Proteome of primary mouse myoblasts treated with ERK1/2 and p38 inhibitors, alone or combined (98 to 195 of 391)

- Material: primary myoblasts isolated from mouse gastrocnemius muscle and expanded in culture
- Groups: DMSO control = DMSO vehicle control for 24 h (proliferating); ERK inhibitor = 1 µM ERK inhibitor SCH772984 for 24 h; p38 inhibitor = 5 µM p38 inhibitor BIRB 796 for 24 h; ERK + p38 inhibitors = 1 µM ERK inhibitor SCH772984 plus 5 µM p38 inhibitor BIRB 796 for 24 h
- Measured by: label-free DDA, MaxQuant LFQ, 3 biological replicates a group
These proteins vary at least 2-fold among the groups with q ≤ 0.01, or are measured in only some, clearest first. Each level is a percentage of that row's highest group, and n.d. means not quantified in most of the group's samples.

Symbol	Description	DMSO control	ERK inhibitor	p38 inhibitor	ERK + p38 inhibitors
Hsd17b7	3-keto-steroid reductase/17-beta-hydroxysteroid dehydrogenase 7	20	100	27	82
Stom	Stomatin	35	100	25	81
Rbm19	Probable RNA-binding protein 19	90	39	100	13
Cdk1	Cyclin-dependent kinase 1	100	15	96	50
Rasa3	Ras GTPase-activating protein 3	73	26	100	14
Ermp1	Endoplasmic reticulum metallopeptidase 1	68	33	100	17
Des	Desmin	26	97	19	100
Znf568	Zinc finger protein 568	24	100	17	46
Sting1	Stimulator of interferon genes protein	100	47	78	19
Arl6ip5	PRA1 family protein 3	32	100	23	52
Myadm	Myeloid-associated differentiation marker	27	83	41	100
Zmym2	Zinc finger MYM-type protein 2	97	15	100	13
Emp2	Epithelial membrane protein 2	26	99	19	100
Epha2	Ephrin type-A receptor 2	85	32	100	24
Myo10	Unconventional myosin-X	20	57	12	100
Nol11	Nucleolar protein 11	100	34	99	16
Cav3	Caveolin-3	16	100	n.d.	23
H2-K1	H-2 class I histocompatibility antigen, K-B alpha chain	31	100	20	82
Ppp2r1b	Serine/threonine-protein phosphatase 2A 65 kDa regulatory subunit A beta isoform	49	14	100	32
Ppp1r10	Serine/threonine-protein phosphatase 1 regulatory subunit 10	86	54	100	20
Utp20	Small subunit processome component 20 homolog	100	29	94	19
Cltb	Clathrin light chain B	23	56	38	100
Baiap2l1	BAR/IMD domain-containing adapter protein 2-like 1	19	61	13	100
Chrng	Acetylcholine receptor subunit gamma	42	100	20	17
Sgca	Alpha-sarcoglycan	15	100	n.d.	40
Hspa1a/Hspa1b	Heat shock 70 kDa protein 1A	30	100	26	92
Ddx52	Probable ATP-dependent RNA helicase DDX52	87	34	100	19
Palld	Palladin	21	100	19	96
Creld1	Protein disulfide isomerase Creld1	34	100	26	61
Acadl	Long-chain specific acyl-CoA dehydrogenase, mitochondrial	36	100	31	78
Bms1	BMS1 homolog, ribosome assembly protein (Yeast)	88	34	100	17
Ctr9	RNA polymerase-associated protein CTR9 homolog	100	51	86	14
Tmem119	Transmembrane protein 119	28	100	14	66
Jsrp1	Junctional sarcoplasmic reticulum protein 1	25	100	21	71
Slc29a1	Equilibrative nucleoside transporter 1	42	100	25	28
Nexn	Nexilin	31	100	30	66
Mdn1	Midasin	100	38	99	20
Macf1	Microtubule-actin cross-linking factor 1, isoforms 1/2/3/4	27	100	22	84
Slc6a6	Sodium- and chloride-dependent taurine transporter	35	100	25	73
Pcna	Proliferating cell nuclear antigen	73	22	100	48
Suox	Sulfite oxidase, mitochondrial	24	100	24	92
Fsaf1	40S small subunit processome assembly factor 1	100	36	77	21
Utp4	U3 small nucleolar RNA-associated protein 4 homolog	98	38	100	24
Msh6	DNA mismatch repair protein Msh6	25	21	100	33
Trrap	Transformation/transcription domain-associated protein	73	24	100	21
Med24	Mediator of RNA polymerase II transcription subunit 24	100	33	92	17
Tnnt1	Troponin T, slow skeletal muscle	22	100	18	44
Lrp4	Low-density lipoprotein receptor-related protein 4	16	88	21	100
Hmga1	High mobility group protein HMG-I/HMG-Y	75	35	100	31
Tspo	Translocator protein	34	91	23	100
Tns1	Tensin-1	19	33	23	100
Ubxn4	UBX domain-containing protein 4	32	100	28	67
Smc2	Structural maintenance of chromosomes protein 2	96	21	100	47
Cdh13	Cadherin-13	21	83	42	100
Acadm	Medium-chain specific acyl-CoA dehydrogenase, mitochondrial	41	100	35	95
Trp53i11	Tumor protein p53-inducible protein 11	100	29	69	31
Myh4	Myosin-4	n.d.	100	n.d.	17
Tox4	TOX high mobility group box family member 4	95	55	100	19
Gnai3	Guanine nucleotide-binding protein G(i) subunit alpha-3	75	28	100	30
Mospd1	Motile sperm domain-containing protein 1	24	100	21	44
Ifitm3	Interferon-induced transmembrane protein 3	100	46	84	24
Acat2	Acetyl-CoA acetyltransferase, cytosolic	29	38	35	100
Flnc	Filamin-C	26	72	21	100
Itga7	Integrin alpha-7	34	100	28	71
Rbpms2	RNA-binding protein with multiple splicing 2	100	28	95	29
Serpine1	Plasminogen activator inhibitor 1	18	82	20	100
Sptan1	Spectrin alpha chain, non-erythrocytic 1	36	100	45	90
Jun	Transcription factor Jun	54	23	100	28
Coa3	Cytochrome c oxidase assembly factor 3 homolog, mitochondrial	55	100	29	48
Bmp1	Bone morphogenetic protein 1	18	60	24	100
Uri1	Unconventional prefoldin RPB5 interactor	22	100	26	57
Med4	Mediator of RNA polymerase II transcription subunit 4	75	36	100	22
Hmgcs1	Hydroxymethylglutaryl-CoA synthase, cytoplasmic	25	34	25	100
Hspb2	Heat shock protein beta-2	21	100	19	99
Vps13d	Vacuolar protein sorting 13D	21	100	n.d.	n.d.
Rnaset2b/Rnaset2a	Ribonuclease T2-B	100	60	65	26
Fyn	Tyrosine-protein kinase Fyn	27	100	27	59
Gatm	Glycine amidinotransferase, mitochondrial	29	100	28	69
Fdps	Farnesyl pyrophosphate synthase	34	49	33	100
Fxr1	RNA-binding protein FXR1	38	100	32	56
Larp4b	La-related protein 4B	36	100	30	76
Anxa3	Annexin A3	33	64	46	100
Nop53	Ribosome biogenesis protein NOP53	98	47	100	23
Nol10	Nucleolar protein 10	100	46	84	24
Srsf9	Serine/arginine-rich splicing factor 9	93	29	100	27
Grb10	Growth factor receptor-bound protein 10	21	41	38	100
Peg3	Paternally-expressed gene 3 protein	100	41	97	28
Agpat3	1-acyl-sn-glycerol-3-phosphate acyltransferase gamma	22	100	24	36
Myo18a	Unconventional myosin-XVIIIa	25	100	25	77
Urb2	URB2 ribosome biogenesis 2 homolog (S. cerevisiae)	88	37	100	25
Filip1l	Filamin A-interacting protein 1-like	n.d.	25	n.d.	100
Pld3	5'-3' exonuclease PLD3	34	100	24	76
Ccdc134	Coiled-coil domain-containing protein 134	36	100	28	57
Nol6	Nucleolar protein 6	91	46	100	25
Wdr75	WD repeat-containing protein 75	98	44	100	27
Prepl	Prolyl endopeptidase-like	28	57	39	100
Dpf2	Zinc finger protein ubi-d4	88	36	100	21
Polr2d	DNA-directed RNA polymerase II subunit RPB4	80	36	100	25